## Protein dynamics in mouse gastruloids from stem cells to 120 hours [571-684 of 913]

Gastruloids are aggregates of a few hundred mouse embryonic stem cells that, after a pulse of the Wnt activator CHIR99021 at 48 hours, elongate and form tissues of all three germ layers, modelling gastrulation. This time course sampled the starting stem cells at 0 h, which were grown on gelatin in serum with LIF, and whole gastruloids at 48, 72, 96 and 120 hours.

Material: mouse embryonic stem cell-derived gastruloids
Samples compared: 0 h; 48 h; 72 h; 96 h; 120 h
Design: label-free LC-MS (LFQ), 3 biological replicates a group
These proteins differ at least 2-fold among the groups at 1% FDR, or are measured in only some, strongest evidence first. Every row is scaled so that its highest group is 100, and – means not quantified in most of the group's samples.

H1-2 Histone H1.2 [P15864]: 0 h = 49, 48 h = 41, 72 h = 91, 96 h = 100, 120 h = 98
Tead1 Transcriptional enhancer factor TEF-1 [P30051]: 0 h = 100, 48 h = 33, 72 h = 47, 96 h = 73, 120 h = 79
Atg2b Autophagy-related protein 2 homolog B [Q80XK6]: 0 h = 100, 48 h = 57, 72 h = 48, 96 h = 42, 120 h = 35
Emb Embigin [P21995]: 0 h = 48, 48 h = 100, 72 h = 48, 96 h = 85, 120 h = 73
Akr1b8 Aldose reductase-related protein 2 [P45377]: 0 h = 100, 48 h = 78, 72 h = 64, 96 h = 43, 120 h = 38
Meis1 Homeobox protein Meis1 [Q60954]: 0 h = –, 48 h = –, 72 h = –, 96 h = 41, 120 h = 100
Csk Tyrosine-protein kinase CSK [P41241]: 0 h = 46, 48 h = 60, 72 h = 72, 96 h = 87, 120 h = 100
Echdc2 Enoyl-CoA hydratase domain-containing protein 2, mitochondrial [Q3TLP5]: 0 h = 100, 48 h = 39, 72 h = 64, 96 h = 66, 120 h = 44
Sipa1l2 Signal-induced proliferation-associated 1-like protein 2 [Q80TE4]: 0 h = 51, 48 h = 100, 72 h = 37, 96 h = 29, 120 h = 34
Tpp1 Tripeptidyl-peptidase 1 [O89023]: 0 h = 37, 48 h = 69, 72 h = 95, 96 h = 69, 120 h = 100
Farp1 FERM, ARHGEF and pleckstrin domain-containing protein 1 [F8VPU2]: 0 h = 52, 48 h = 42, 72 h = 48, 96 h = 73, 120 h = 100
Rassf2 Ras association domain-containing protein 2 [Q8BMS9]: 0 h = 33, 48 h = 47, 72 h = 38, 96 h = 43, 120 h = 100
Erap1 Endoplasmic reticulum aminopeptidase 1 [Q9EQH2]: 0 h = 100, 48 h = 76, 72 h = 47, 96 h = 49, 120 h = 45
Phc2 Polyhomeotic-like protein 2 [Q9QWH1]: 0 h = –, 48 h = –, 72 h = 37, 96 h = 60, 120 h = 100
Nudt21 Cleavage and polyadenylation specificity factor subunit 5 [Q9CQF3]: 0 h = 38, 48 h = 52, 72 h = 100, 96 h = 80, 120 h = 90
Gja1 Gap junction alpha-1 protein [P23242]: 0 h = 41, 48 h = 100, 72 h = 41, 96 h = 50, 120 h = 63
Znrd2 Protein ZNRD2 [P56873]: 0 h = 73, 48 h = 100, 72 h = 69, 96 h = 48, 120 h = 56
Incenp Inner centromere protein [Q9WU62]: 0 h = 100, 48 h = 75, 72 h = 48, 96 h = 57, 120 h = 46
Otx2 Homeobox protein OTX2 [P80206]: 0 h = –, 48 h = 100, 72 h = –, 96 h = 32, 120 h = –
Hprt1 Hypoxanthine-guanine phosphoribosyltransferase [P00493]: 0 h = 88, 48 h = 100, 72 h = 74, 96 h = 63, 120 h = 43
Sec61g Protein transport protein Sec61 subunit gamma [P60060]: 0 h = 100, 48 h = 42, 72 h = 64, 96 h = 32, 120 h = 40
Ergic1 Endoplasmic reticulum-Golgi intermediate compartment protein 1 [Q9DC16]: 0 h = 50, 48 h = 49, 72 h = 66, 96 h = 89, 120 h = 100
Ncoa3 Nuclear receptor coactivator 3 [O09000]: 0 h = 100, 48 h = 85, 72 h = 46, 96 h = 45, 120 h = 39
Rras2 Ras-related protein R-Ras2 [P62071]: 0 h = 100, 48 h = 62, 72 h = 45, 96 h = 46, 120 h = 42
Ebp 3-beta-hydroxysteroid-Delta(8),Delta(7)-isomerase [P70245]: 0 h = 49, 48 h = 54, 72 h = 99, 96 h = 100, 120 h = 68
Srp54 Signal recognition particle subunit SRP54 [P14576]: 0 h = 49, 48 h = 94, 72 h = 97, 96 h = 100, 120 h = 91
Mapre2 Microtubule-associated protein RP/EB family member 2 [Q8R001]: 0 h = 37, 48 h = 100, 72 h = 61, 96 h = 75, 120 h = 50
Comt Catechol O-methyltransferase [O88587]: 0 h = –, 48 h = 35, 72 h = 100, 96 h = 79, 120 h = 62
Impdh1 Inosine-5'-monophosphate dehydrogenase 1 [P50096]: 0 h = 100, 48 h = 64, 72 h = 68, 96 h = 60, 120 h = 48
Elp6 Elongator complex protein 6 [Q8BK75]: 0 h = 40, 48 h = 59, 72 h = 78, 96 h = 78, 120 h = 100
Tubgcp3 Gamma-tubulin complex component 3 [P58854]: 0 h = 44, 48 h = 57, 72 h = 61, 96 h = 89, 120 h = 100
Fbxw8 F-box/WD repeat-containing protein 8 [Q8BIA4]: 0 h = 46, 48 h = 68, 72 h = 83, 96 h = 80, 120 h = 100
Gpsm1 G-protein-signaling modulator 1 [Q6IR34]: 0 h = 39, 48 h = 61, 72 h = 76, 96 h = 83, 120 h = 100
Gfpt2 Glutamine--fructose-6-phosphate aminotransferase [isomerizing] 2 [Q9Z2Z9]: 0 h = 100, 48 h = 70, 72 h = 48, 96 h = 68, 120 h = 60
Hagh Hydroxyacylglutathione hydrolase, mitochondrial [Q99KB8]: 0 h = 100, 48 h = 63, 72 h = 40, 96 h = 52, 120 h = 35
Kti12 Protein KTI12 homolog [Q9D1R2]: 0 h = 42, 48 h = 56, 72 h = 92, 96 h = 90, 120 h = 100
Nufip2 FMR1-interacting protein NUFIP2 [Q5F2E7]: 0 h = 97, 48 h = 100, 72 h = 81, 96 h = 67, 120 h = 48
Cxadr Coxsackievirus and adenovirus receptor homolog [P97792]: 0 h = 46, 48 h = 67, 72 h = 68, 96 h = 74, 120 h = 100
Rrn3 RNA polymerase I-specific transcription initiation factor RRN3 [B2RS91]: 0 h = 100, 48 h = 68, 72 h = 76, 96 h = 38, 120 h = 33
Nf2 Merlin [P46662]: 0 h = 100, 48 h = 29, 72 h = –, 96 h = –, 120 h = –
Dlgap5 Disks large-associated protein 5 [Q8K4R9]: 0 h = 100, 48 h = 86, 72 h = 44, 96 h = 52, 120 h = 51
Spart Spartin [Q8R1X6]: 0 h = 53, 48 h = 41, 72 h = 55, 96 h = 91, 120 h = 100
Odf2 Outer dense fiber protein 2 [A3KGV1]: 0 h = 66, 48 h = 100, 72 h = 49, 96 h = 40, 120 h = 26
Gnas Guanine nucleotide-binding protein G(s) subunit alpha isoforms short [P63094]: 0 h = 47, 48 h = 64, 72 h = 62, 96 h = 66, 120 h = 100
Sdf4 45 kDa calcium-binding protein [Q61112]: 0 h = 78, 48 h = 55, 72 h = 40, 96 h = 85, 120 h = 100
Ezr Ezrin [P26040]: 0 h = 100, 48 h = 87, 72 h = 83, 96 h = 82, 120 h = 45
Arvcf Splicing regulator ARVCF [P98203]: 0 h = 72, 48 h = 37, 72 h = 40, 96 h = 83, 120 h = 100
Bin1 Myc box-dependent-interacting protein 1 [O08539]: 0 h = 46, 48 h = 51, 72 h = 59, 96 h = 100, 120 h = 87
Hnrnpd Heterogeneous nuclear ribonucleoprotein D0 [Q60668]: 0 h = 32, 48 h = 64, 72 h = 71, 96 h = 100, 120 h = 89
Ptpa Serine/threonine-protein phosphatase 2A activator [P58389]: 0 h = 47, 48 h = 71, 72 h = 74, 96 h = 83, 120 h = 100
Hmbox1 Homeobox-containing protein 1 [Q8BJA3]: 0 h = –, 48 h = 48, 72 h = 41, 96 h = 86, 120 h = 100
N4bp2 NEDD4-binding protein 2-like 2 [F8VQG7]: 0 h = 100, 48 h = 40, 72 h = 68, 96 h = 94, 120 h = 94
Atl2 Atlastin-2 [Q6PA06]: 0 h = 100, 48 h = 74, 72 h = 83, 96 h = 58, 120 h = 45
Slc1a5 Neutral amino acid transporter B(0) [P51912]: 0 h = 60, 48 h = 96, 72 h = 100, 96 h = 65, 120 h = 42
Tapbp Tapasin [Q9R233]: 0 h = 100, 48 h = 31, 72 h = –, 96 h = –, 120 h = –
Acadm Medium-chain specific acyl-CoA dehydrogenase, mitochondrial [P45952]: 0 h = 100, 48 h = 71, 72 h = 66, 96 h = 63, 120 h = 48
Gng12 Guanine nucleotide-binding protein G(I)/G(S)/G(O) subunit gamma-12 [Q9DAS9]: 0 h = 91, 48 h = 37, 72 h = 50, 96 h = 81, 120 h = 100
Smtn Smoothelin [Q921U8]: 0 h = 100, 48 h = 38, 72 h = –, 96 h = –, 120 h = –
Cyb5a Cytochrome b5 [P56395]: 0 h = 38, 48 h = 100, 72 h = 42, 96 h = 42, 120 h = 28
Nudt3 Diphosphoinositol polyphosphate phosphohydrolase 1 [Q9JI46]: 0 h = 38, 48 h = 58, 72 h = –, 96 h = 78, 120 h = 100
Hltf Helicase-like transcription factor [Q6PCN7]: 0 h = 96, 48 h = 100, 72 h = 36, 96 h = 61, 120 h = 35
Ptms Ptms protein [Q66JR8]: 0 h = 33, 48 h = 40, 72 h = 36, 96 h = 100, 120 h = 74
Klc3 Kinesin light chain 3 [Q91W40]: 0 h = 100, 48 h = 51, 72 h = 65, 96 h = 41, 120 h = –
Tor1aip1 Torsin-1A-interacting protein 1 [Q921T2]: 0 h = 46, 48 h = 57, 72 h = 76, 96 h = 80, 120 h = 100
Lemd3 Inner nuclear membrane protein Man1 [Q9WU40]: 0 h = 100, 48 h = 89, 72 h = 99, 96 h = 82, 120 h = 41
Dusp3 Dual specificity protein phosphatase 3 [Q9D7X3]: 0 h = 100, 48 h = 71, 72 h = 64, 96 h = 48, 120 h = 65
Cers5 Ceramide synthase 5 [Q9D6K9]: 0 h = 64, 48 h = 73, 72 h = 100, 96 h = 65, 120 h = 36
Apip Methylthioribulose-1-phosphate dehydratase [Q9WVQ5]: 0 h = 64, 48 h = 50, 72 h = 100, 96 h = 95, 120 h = 93
Lzic Protein LZIC [Q8K3C3]: 0 h = 72, 48 h = 57, 72 h = 37, 96 h = 64, 120 h = 100
Necap1 Adaptin ear-binding coat-associated protein 1 [Q9CR95]: 0 h = 100, 48 h = 45, 72 h = 41, 96 h = 47, 120 h = 53
Akr7a2 Aflatoxin B1 aldehyde reductase member 2 [Q8CG76]: 0 h = 45, 48 h = 55, 72 h = 65, 96 h = 74, 120 h = 100
Lef1 Lymphoid enhancer-binding factor 1 [P27782]: 0 h = –, 48 h = 38, 72 h = 72, 96 h = 100, 120 h = 62
Ndrg2 Protein NDRG2 [Q9QYG0]: 0 h = 100, 48 h = 96, 72 h = 88, 96 h = 41, 120 h = –
Ddah1 N(G),N(G)-dimethylarginine dimethylaminohydrolase 1 [Q9CWS0]: 0 h = 100, 48 h = 40, 72 h = 38, 96 h = 56, 120 h = 65
Gpx4 Phospholipid hydroperoxide glutathione peroxidase GPX4 [O70325]: 0 h = 80, 48 h = 100, 72 h = 57, 96 h = 54, 120 h = 47
Arhgef18 Rho guanine nucleotide exchange factor 18 [Q6P9R4]: 0 h = 100, 48 h = 79, 72 h = 53, 96 h = 47, 120 h = 34
Emc6 ER membrane protein complex subunit 6 [Q9CQW0]: 0 h = 44, 48 h = –, 72 h = 95, 96 h = 53, 120 h = 100
Tcea3 Transcription elongation factor A protein 3 [P23881]: 0 h = 100, 48 h = 39, 72 h = 77, 96 h = 49, 120 h = 37
Cdca3 Cell division cycle-associated protein 3 [Q99M54]: 0 h = 100, 48 h = 44, 72 h = 34, 96 h = 46, 120 h = 49
Zfp91 E3 ubiquitin-protein ligase ZFP91 [Q62511]: 0 h = 40, 48 h = 47, 72 h = 81, 96 h = 73, 120 h = 100
Sall1 Sal-like protein 1 [Q9ER74]: 0 h = 47, 48 h = 100, 72 h = 92, 96 h = 93, 120 h = 91
Gprc5c G-protein coupled receptor family C group 5 member C [Q8K3J9]: 0 h = 78, 48 h = 88, 72 h = 41, 96 h = 100, 120 h = 85
H1-1 Histone H1.1 [P43275]: 0 h = 49, 48 h = 59, 72 h = 62, 96 h = 89, 120 h = 100
Cand2 Cullin-associated NEDD8-dissociated protein 2 [Q6ZQ73]: 0 h = 43, 48 h = 51, 72 h = 64, 96 h = 66, 120 h = 100
Lamp1 Lysosome-associated membrane glycoprotein 1 [P11438]: 0 h = 46, 48 h = 99, 72 h = 100, 96 h = 69, 120 h = 76
Cbr4 3-oxoacyl-[acyl-carrier-protein] reductase [Q91VT4]: 0 h = 48, 48 h = 43, 72 h = 88, 96 h = 81, 120 h = 100
Patz1 POZ (BTB) and AT hook-containing zinc finger 1 [Q5NBY9]: 0 h = 59, 48 h = 48, 72 h = 73, 96 h = 81, 120 h = 100
Nat9 Alpha/beta-tubulin-N-acetyltransferase 9 [Q3UG98]: 0 h = 100, 48 h = 66, 72 h = 36, 96 h = 51, 120 h = 54
Srm Spermidine synthase [Q64674]: 0 h = 78, 48 h = 100, 72 h = 50, 96 h = 57, 120 h = 57
P4ha2 Prolyl 4-hydroxylase subunit alpha-2 [Q60716]: 0 h = 100, 48 h = 64, 72 h = 47, 96 h = 60, 120 h = 90
Nes Nestin [Q6P5H2]: 0 h = 75, 48 h = 46, 72 h = 70, 96 h = 100, 120 h = 81
Fbxo2 F-box only protein 2 [Q80UW2]: 0 h = 100, 48 h = 37, 72 h = –, 96 h = –, 120 h = –
Slc43a2 Large neutral amino acids transporter small subunit 4 [Q8CGA3]: 0 h = 38, 48 h = 100, 72 h = –, 96 h = 33, 120 h = –
Rab34 Ras-related protein Rab-34 [Q64008]: 0 h = 47, 48 h = 46, 72 h = 72, 96 h = 63, 120 h = 100
Gsk3b Glycogen synthase kinase-3 beta [Q9WV60]: 0 h = 47, 48 h = 54, 72 h = 58, 96 h = 76, 120 h = 100
Paip1 Polyadenylate-binding protein-interacting protein 1 [F6Y616]: 0 h = 50, 48 h = 64, 72 h = 80, 96 h = 100, 120 h = 88
Sdhaf2 Succinate dehydrogenase assembly factor 2, mitochondrial [Q8C6I2]: 0 h = 64, 48 h = 78, 72 h = 100, 96 h = 86, 120 h = 42
Dpysl3 Dihydropyrimidinase-related protein 3 [Q62188]: 0 h = 48, 48 h = 61, 72 h = 56, 96 h = 65, 120 h = 100
Zc3h8 Zinc finger CCCH domain-containing protein 8 [Q9JJ48]: 0 h = 100, 48 h = 83, 72 h = 60, 96 h = 45, 120 h = 41
Castor1 Cytosolic arginine sensor for mTORC1 subunit 1 [Q9CWQ8]: 0 h = 100, 48 h = 77, 72 h = 33, 96 h = 43, 120 h = 29
Rabggta Geranylgeranyl transferase type-2 subunit alpha [Q9JHK4]: 0 h = 100, 48 h = 55, 72 h = 54, 96 h = 47, 120 h = 45
Chek2 Serine/threonine-protein kinase Chk2 [Q9Z265]: 0 h = 90, 48 h = 100, 72 h = 83, 96 h = 71, 120 h = 48
Arfgef1 Brefeldin A-inhibited guanine nucleotide-exchange protein 1 [G3X9K3]: 0 h = 68, 48 h = 42, 72 h = 65, 96 h = 100, 120 h = 95
Utp14b U3 small nucleolar RNA-associated protein 14 homolog B [Q6EJB6]: 0 h = 40, 48 h = 70, 72 h = 100, 96 h = 70, 120 h = 46
Taf7 Transcription initiation factor TFIID subunit 7 [Q9R1C0]: 0 h = 56, 48 h = 100, 72 h = 80, 96 h = 62, 120 h = 50
Tdrd3 Tudor domain-containing protein 3 [Q91W18]: 0 h = 45, 48 h = 48, 72 h = 75, 96 h = 83, 120 h = 100
Cldn6 Claudin-6 [Q9Z262]: 0 h = 100, 48 h = 62, 72 h = 44, 96 h = 55, 120 h = –
Isyna1 Inositol-3-phosphate synthase 1 [Q9JHU9]: 0 h = 100, 48 h = 69, 72 h = 69, 96 h = 68, 120 h = 46
Prcp Lysosomal Pro-X carboxypeptidase [Q7TMR0]: 0 h = 49, 48 h = 80, 72 h = 88, 96 h = 100, 120 h = 81
Agrn Agrin [A2ASQ1]: 0 h = 36, 48 h = –, 72 h = –, 96 h = 42, 120 h = 100
Hacd3 Very-long-chain (3R)-3-hydroxyacyl-CoA dehydratase 3 [Q8K2C9]: 0 h = 54, 48 h = 45, 72 h = 100, 96 h = 88, 120 h = 89
Eif2d Eukaryotic translation initiation factor 2D [Q61211]: 0 h = 100, 48 h = 76, 72 h = 76, 96 h = 58, 120 h = 48
Dohh Deoxyhypusine hydroxylase [Q99LN9]: 0 h = 100, 48 h = 93, 72 h = 69, 96 h = 47, 120 h = 61
Tubb2b Tubulin beta-2B chain [Q9CWF2]: 0 h = 81, 48 h = 54, 72 h = 40, 96 h = 69, 120 h = 100